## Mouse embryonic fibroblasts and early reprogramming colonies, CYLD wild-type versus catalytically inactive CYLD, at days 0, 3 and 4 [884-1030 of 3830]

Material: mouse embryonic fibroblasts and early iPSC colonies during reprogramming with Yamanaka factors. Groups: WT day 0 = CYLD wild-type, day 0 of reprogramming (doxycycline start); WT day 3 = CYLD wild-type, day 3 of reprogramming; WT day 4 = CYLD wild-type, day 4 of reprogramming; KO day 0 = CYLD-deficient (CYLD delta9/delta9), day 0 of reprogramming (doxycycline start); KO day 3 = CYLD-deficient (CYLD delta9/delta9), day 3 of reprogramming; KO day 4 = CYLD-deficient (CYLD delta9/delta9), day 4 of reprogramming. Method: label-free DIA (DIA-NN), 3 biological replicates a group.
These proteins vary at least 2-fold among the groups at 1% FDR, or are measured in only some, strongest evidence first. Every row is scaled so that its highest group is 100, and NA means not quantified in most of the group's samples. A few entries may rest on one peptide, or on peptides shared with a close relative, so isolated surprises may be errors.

| Gene | Protein name | WT day 0 | WT day 3 | WT day 4 | KO day 0 | KO day 3 | KO day 4 |
| --- | --- | --- | --- | --- | --- | --- | --- |
| Crim1 | Cysteine-rich motor neuron 1 protein | 100 | 26 | NA | 86 | 33 | 38 |
| Wdr55 | WD repeat-containing protein 55 | NA | 100 | 80 | 27 | 75 | 75 |
| Endod1 | Endonuclease domain-containing 1 protein | 31 | 27 | 31 | 100 | 53 | 41 |
| Poglut3 | Protein O-glucosyltransferase 3 | 49 | 47 | 24 | 100 | 86 | 65 |
| Ttc27 | Tetratricopeptide repeat protein 27 | 37 | 100 | 84 | 19 | 71 | 77 |
| Gdi1/Gdi2 | Rab GDP dissociation inhibitor alpha | 63 | 90 | 100 | 27 | 29 | 29 |
| Nubp1 | Cytosolic Fe-S cluster assembly factor NUBP1 | 66 | 100 | 89 | 20 | 33 | 48 |
| Mypn/Palld | Myopalladin | 100 | 25 | 46 | 85 | 48 | 30 |
| L1td1 | LINE-1 type transposase domain-containing protein 1 | NA | 76 | 100 | NA | 32 | 47 |
| Glrx3 | Glutaredoxin-3 | 29 | 100 | 86 | 23 | 44 | 41 |
| Zdhhc17 | Palmitoyltransferase ZDHHC17 | 57 | 26 | 21 | 100 | 85 | 76 |
| Zcchc7 | Zinc finger CCHC domain-containing protein 7 | 33 | 61 | 54 | 54 | 81 | 100 |
| Scyl1 | N-terminal kinase-like protein | 77 | 100 | 94 | 34 | 91 | 86 |
| Atxn3 | Ataxin-3 | 24 | 95 | 100 | NA | 29 | 30 |
| Sccpdh | Saccharopine dehydrogenase-like oxidoreductase | 75 | 27 | 24 | 100 | 74 | 66 |
| Ndufs8 | NADH dehydrogenase [ubiquinone] iron-sulfur protein 8, mitochondrial | 66 | 35 | 43 | 100 | 82 | 77 |
| Lage3 | EKC/KEOPS complex subunit Lage3 | 45 | 100 | 80 | 27 | 35 | 26 |
| Rps26 | Small ribosomal subunit protein eS26 | 100 | 81 | 71 | 29 | 38 | 44 |
| Aen | Apoptosis-enhancing nuclease | 31 | 41 | 40 | 35 | 85 | 100 |
| Elavl2 | ELAV-like protein 2 | 26 | 68 | 100 | 21 | 24 | 30 |
| Macf1 | Microtubule-actin cross-linking factor 1, isoforms 1/2/3/4 | 36 | 81 | 100 | 46 | 53 | 52 |
| Kif3a/Kif3b | Kinesin-like protein KIF3A | 76 | 100 | 83 | 27 | 87 | 81 |
| Slc2a1 | Solute carrier family 2, facilitated glucose transporter member 1 | 62 | 32 | 48 | 100 | 34 | 38 |
| Nme4 | Nucleoside diphosphate kinase, mitochondrial | 58 | 30 | 30 | 100 | 96 | 91 |
| Phldb1 | Pleckstrin homology-like domain family B member 1 | 100 | 52 | 61 | 70 | 42 | 35 |
| Pycr3 | Pyrroline-5-carboxylate reductase 3 | 47 | 100 | 70 | 27 | 36 | 37 |
| Aco1 | Cytoplasmic aconitate hydratase | 55 | 97 | 100 | 30 | 44 | 40 |
| Gapvd1 | GTPase-activating protein and VPS9 domain-containing protein 1 | 51 | 100 | 94 | 32 | 55 | 58 |
| Oxct1 | Succinyl-CoA:3-ketoacid coenzyme A transferase 1, mitochondrial | 93 | 30 | 36 | 100 | 58 | 54 |
| Wnk1 | Serine/threonine-protein kinase WNK1 | 100 | 58 | 74 | 55 | 42 | 36 |
| Eftud2/Eef2 | 116 kDa U5 small nuclear ribonucleoprotein component | 54 | 100 | 88 | 27 | 49 | 39 |
| Habp4 | Intracellular hyaluronan-binding protein 4 | 100 | 30 | 37 | 38 | 11 | 19 |
| Ero1a | ERO1-like protein alpha | 66 | 30 | 34 | 100 | 49 | 46 |
| Plaur | Urokinase plasminogen activator surface receptor | 63 | 26 | 59 | 100 | 69 | 78 |
| Hsp90aa1/Hsp90ab1 | Heat shock protein HSP 90-alpha | 36 | 92 | 100 | 25 | 38 | 44 |
| Nolc1 | Nucleolar and coiled-body phosphoprotein 1 | 32 | 63 | 55 | 41 | 76 | 100 |
| Pttg1ip | Pituitary tumor-transforming gene 1 protein-interacting protein | 38 | 30 | 34 | 100 | 85 | 62 |
| Slc35f6 | Solute carrier family 35 member F6 | 29 | 30 | 48 | 100 | 71 | 56 |
| Rnpep | Aminopeptidase B | 100 | 64 | 66 | 32 | 28 | 29 |
| Agrn | Agrin | 37 | 35 | 28 | 55 | 88 | 100 |
| Hmga1 | High mobility group protein HMG-I/HMG-Y | 85 | 33 | 41 | 100 | 42 | 43 |
| Wdr77 | Methylosome protein WDR77 | 57 | 93 | 100 | 32 | 56 | 63 |
| Tma7 | Translation machinery-associated protein 7 | 31 | 100 | 97 | 21 | 41 | 38 |
| Yif1a | Protein YIF1A | 93 | 23 | 38 | 100 | 36 | 33 |
| Fkbp4 | Peptidyl-prolyl cis-trans isomerase FKBP4 | 62 | 100 | 95 | 30 | 48 | 50 |
| Zzef1 | Zinc finger ZZ-type and EF-hand domain-containing protein 1 | 100 | 38 | 57 | 48 | 34 | 28 |
| Dtd2 | D-aminoacyl-tRNA deacylase 2 | 62 | 89 | 100 | NA | 42 | 30 |
| Pgk1 | Phosphoglycerate kinase 1 | 66 | 88 | 100 | 30 | 36 | 33 |
| Kank2 | KN motif and ankyrin repeat domain-containing protein 2 | 80 | 34 | 35 | 100 | 48 | 39 |
| Czib | CXXC motif containing zinc binding protein | 48 | 99 | 100 | 26 | 25 | 27 |
| Trim59 | Tripartite motif-containing protein 59 | 49 | 34 | 33 | 100 | 50 | 53 |
| Rps6ka3 | Ribosomal protein S6 kinase alpha-3 | 57 | 81 | 100 | 35 | 57 | 64 |
| Ampd2 | AMP deaminase 2 | 63 | 86 | 100 | 33 | 51 | 50 |
| Aplp2 | Amyloid beta precursor like protein 2 | 100 | 26 | 25 | 71 | 59 | 60 |
| Tm2d2 | TM2 domain-containing protein 2 | 62 | 35 | 24 | 100 | 50 | 63 |
| Get1 | Guided entry of tail-anchored proteins factor 1 | 27 | 40 | 20 | 100 | 87 | 87 |
| Nudcd2 | NudC domain-containing protein 2 | 32 | 100 | 96 | 23 | 62 | 61 |
| Cstf2 | Cleavage stimulation factor subunit 2 | 25 | 28 | 23 | 30 | 100 | 97 |
| Xrcc5 | X-ray repair cross-complementing protein 5 | 51 | 89 | 100 | 34 | 57 | 54 |
| Sinhcaf | SIN3-HDAC complex-associated factor | NA | 64 | 44 | 27 | 82 | 100 |
| Ubr1 | E3 ubiquitin-protein ligase UBR1 | 44 | 99 | 100 | 31 | 61 | 63 |
| Serpinb2 | Plasminogen activator inhibitor 2, macrophage | 81 | 28 | 32 | 100 | 41 | 29 |
| Smad4 | Mothers against decapentaplegic homolog 4 | 64 | 94 | 100 | 32 | 58 | 57 |
| Fas | Tumor necrosis factor receptor superfamily member 6 | 18 | NA | NA | 100 | 53 | 40 |
| Clpp | ATP-dependent Clp protease proteolytic subunit, mitochondrial | 35 | 62 | 57 | 55 | 100 | 95 |
| Nol11 | Nucleolar protein 11 | 38 | 54 | 52 | 49 | 85 | 100 |
| Znf622 | Cytoplasmic 60S subunit biogenesis factor ZNF622 | 56 | 97 | 100 | 36 | 57 | 59 |
| Tln1 | Talin-1 | 100 | 63 | 68 | 69 | 42 | 31 |
| Polr1g | DNA-directed RNA polymerase I subunit RPA34 | 33 | 48 | 45 | 52 | 77 | 100 |
| C1qbp | Complement component 1 Q subcomponent-binding protein, mitochondrial | 30 | 44 | 63 | 68 | 88 | 100 |
| Ipo11 | Importin-11 | 86 | 87 | 100 | 32 | 49 | 64 |
| Fyco1 | FYVE and coiled-coil domain-containing protein 1 | 56 | 44 | 50 | 100 | 42 | 28 |
| Pcdhgc3 | Protocadherin gamma C3 | 60 | 23 | 23 | 100 | 36 | 25 |
| Nudt3 | Diphosphoinositol polyphosphate phosphohydrolase 1 | 60 | 73 | 100 | 22 | 29 | 33 |
| Tubb4b | Tubulin beta-4B chain | 25 | 95 | 100 | 27 | 72 | 66 |
| Tsn | Translin | 62 | 81 | 100 | 37 | 39 | 39 |
| Galnt18 | Polypeptide N-acetylgalactosaminyltransferase 18 | 100 | NA | NA | 96 | 23 | 21 |
| Ifitm2/Ifitm3 | Interferon-induced transmembrane protein 2 | 29 | 30 | 29 | 86 | 100 | 56 |
| Glrx5 | Glutaredoxin-related protein 5, mitochondrial | 22 | 50 | 45 | 49 | 100 | 86 |
| Ube2v1/Ube2v2 | Ubiquitin-conjugating enzyme E2 variant 1 | 44 | 100 | 96 | 25 | 67 | 53 |
| Nvl | Nuclear valosin-containing protein-like | 36 | 56 | 50 | 48 | 79 | 100 |
| Tes | Testin | 100 | 46 | 81 | 40 | 35 | 30 |
| Fnta | Protein farnesyltransferase/geranylgeranyltransferase type-1 subunit alpha | 62 | 94 | 100 | 30 | 49 | 52 |
| Tapt1 | Transmembrane anterior posterior transformation protein 1 | 88 | 22 | 37 | 100 | 42 | 41 |
| Tpm4 | Tropomyosin alpha-4 chain | 58 | 29 | 38 | 100 | 32 | 22 |
| Ppfibp1 | Liprin-beta-1 | 100 | 46 | 56 | 88 | 47 | 39 |
| Kif18b | Kinesin-like protein KIF18B | 60 | 48 | 27 | 66 | 63 | 100 |
| Tax1bp3 | Tax1-binding protein 3 | 100 | 46 | 73 | 42 | 32 | 26 |
| Daglb | Diacylglycerol lipase-beta | 33 | 74 | 77 | 71 | 100 | 100 |
| Pcyt2 | Ethanolamine-phosphate cytidylyltransferase | 100 | 77 | 88 | 29 | 42 | 45 |
| Tpi1 | Triosephosphate isomerase | 56 | 90 | 100 | 34 | 40 | 31 |
| Cdc42ep1 | Cdc42 effector protein 1 | 100 | 52 | 47 | 41 | 14 | 31 |
| Mrpl43 | Large ribosomal subunit protein mL43 | 19 | 50 | 39 | 46 | 100 | 80 |
| Gnl3 | Guanine nucleotide-binding protein-like 3 | 38 | 74 | 69 | 48 | 87 | 100 |
| Lta4h | Leukotriene A-4 hydrolase | 57 | 98 | 100 | 30 | 39 | 30 |
| Birc6 | Dual E2 ubiquitin-conjugating enzyme/E3 ubiquitin-protein ligase BIRC6 | 70 | 100 | 98 | 34 | 59 | 66 |
| Gen1 | Flap endonuclease GEN homolog 1 | 100 | 92 | 66 | 36 | 18 | 32 |
| Mospd2 | Motile sperm domain-containing protein 2 | 95 | 28 | 42 | 100 | 35 | 40 |
| Pfkl | ATP-dependent 6-phosphofructokinase, liver type | 52 | 98 | 93 | 31 | 100 | 95 |
| Reep5 | Receptor expression-enhancing protein 5 | 56 | 34 | 32 | 100 | 56 | 37 |
| Relch | RAB11-binding protein RELCH | 66 | 88 | 100 | 31 | 52 | 53 |
| Poln | DNA polymerase nu | 54 | 25 | 27 | 100 | 72 | 36 |
| Gtpbp4 | GTP-binding protein 4 | 34 | 54 | 47 | 48 | 91 | 100 |
| Ctsl | Procathepsin L | 52 | 30 | 37 | 100 | 62 | 55 |
| Asrgl1 | Isoaspartyl peptidase/L-asparaginase | 57 | 100 | 85 | 22 | 29 | 33 |
| Gmppa | Mannose-1-phosphate guanylyltransferase regulatory subunit alpha | 60 | 81 | 100 | 29 | 44 | 38 |
| Phactr4 | Phosphatase and actin regulator 4 | 100 | 64 | 63 | 69 | 40 | 31 |
| Gadd45gip1 | Large ribosomal subunit protein mL64 | 30 | 53 | 51 | 56 | 100 | 93 |
| Sos1 | Son of sevenless homolog 1 | 100 | 40 | 41 | NA | 18 | 33 |
| Ykt6 | Synaptobrevin homolog YKT6 | 69 | 82 | 100 | 39 | 34 | 29 |
| Ogfod3 | 2-oxoglutarate and iron-dependent oxygenase domain-containing protein 3 | NA | 75 | 58 | 26 | 85 | 100 |
| Renbp | N-acylglucosamine 2-epimerase | 100 | 46 | 82 | 75 | 47 | 28 |
| Nemp1 | Nuclear envelope integral membrane protein 1 | 87 | 16 | 35 | 100 | 56 | 68 |
| Tbl3 | Transducin beta-like protein 3 | 38 | 53 | 54 | 42 | 80 | 100 |
| Slk | STE20-like serine/threonine-protein kinase | 58 | 91 | 100 | 34 | 47 | 47 |
| Aarsd1 | Alanyl-tRNA editing protein Aarsd1 | 44 | 100 | 84 | 29 | 39 | 40 |
| Pfn1 | Profilin-1 | 54 | 100 | 98 | 26 | 36 | 34 |
| Snx1 | Sorting nexin-1 | 28 | 100 | 86 | 30 | 48 | 46 |
| Jun/Junb/Jund | Transcription factor Jun | 46 | 30 | 25 | 100 | 55 | 56 |
| Cryzl1 | Quinone oxidoreductase-like protein 1 | 61 | 90 | 100 | 29 | 39 | 33 |
| Urb2 | URB2 ribosome biogenesis 2 homolog (S. cerevisiae) | 35 | 56 | 48 | 48 | 78 | 100 |
| Ufc1 | Ubiquitin-fold modifier-conjugating enzyme 1 | 62 | 97 | 100 | 32 | 33 | 31 |
| Stk24 | Serine/threonine-protein kinase 24 | 100 | 82 | 90 | 53 | 40 | 35 |
| Ndfip1 | NEDD4 family-interacting protein 1 | 88 | 33 | 34 | 100 | 44 | 49 |
| Daam1 | Disheveled-associated activator of morphogenesis 1 | 56 | 28 | 31 | 100 | 33 | 28 |
| Txndc17 | Thioredoxin domain-containing protein 17 | 49 | 100 | 95 | 20 | 40 | 34 |
| Ppif | Peptidyl-prolyl cis-trans isomerase F, mitochondrial | 28 | 59 | 64 | 48 | 88 | 100 |
| Dbr1 | Lariat debranching enzyme | 70 | 87 | 100 | 32 | 60 | 61 |
| Dync1li2 | Cytoplasmic dynein 1 light intermediate chain 2 | 100 | 70 | 84 | 64 | 43 | 36 |
| Rabepk | Rab9 effector protein with kelch motifs | 51 | 87 | 100 | 27 | 51 | 59 |
| Slc38a10 | Solute carrier family 38 member 10 | 81 | 22 | 31 | 100 | 45 | 37 |
| Lmna | Prelamin-A/C | 60 | 31 | 39 | 100 | 52 | 44 |
| Sec24b | Sec24-related gene family, member B (S. cerevisiae) | 100 | 61 | 59 | 53 | 42 | 32 |
| Rif1 | Telomere-associated protein RIF1 | 32 | 58 | 54 | 45 | 76 | 100 |
| Churc1 | Protein Churchill | 20 | 82 | 100 | 23 | 37 | 33 |
| Lrba | Lipopolysaccharide-responsive and beige-like anchor protein | 30 | 69 | 100 | NA | 33 | 49 |
| Impa1 | Inositol monophosphatase 1 | 58 | 100 | 100 | 32 | 40 | 37 |
| Dcun1d2/Dcun1d1 | DCN1-like protein 2 | 55 | 91 | 100 | 26 | 34 | 28 |
| Mthfd1 | C-1-tetrahydrofolate synthase, cytoplasmic | 46 | 100 | 92 | 34 | 64 | 70 |
| Ddx18 | ATP-dependent RNA helicase DDX18 | 38 | 57 | 54 | 49 | 81 | 100 |
| Gsn | Gelsolin | 95 | 41 | 60 | 100 | 49 | 32 |
| Cd63 | CD63 antigen | 100 | 16 | 14 | 61 | 23 | 17 |
| Nucb1 | Nucleobindin-1 | 58 | 33 | 29 | 100 | 77 | 52 |
| Picalm | Phosphatidylinositol-binding clathrin assembly protein | 100 | 55 | 62 | 74 | 44 | 35 |
| Hspd1 | 60 kDa heat shock protein, mitochondrial | 34 | 55 | 57 | 58 | 85 | 100 |
| Vapb | Vesicle-associated membrane protein-associated protein B | 46 | 33 | 30 | 100 | 60 | 52 |
| Heatr3 | HEAT repeat-containing protein 3 | 38 | 100 | 80 | 27 | 54 | 61 |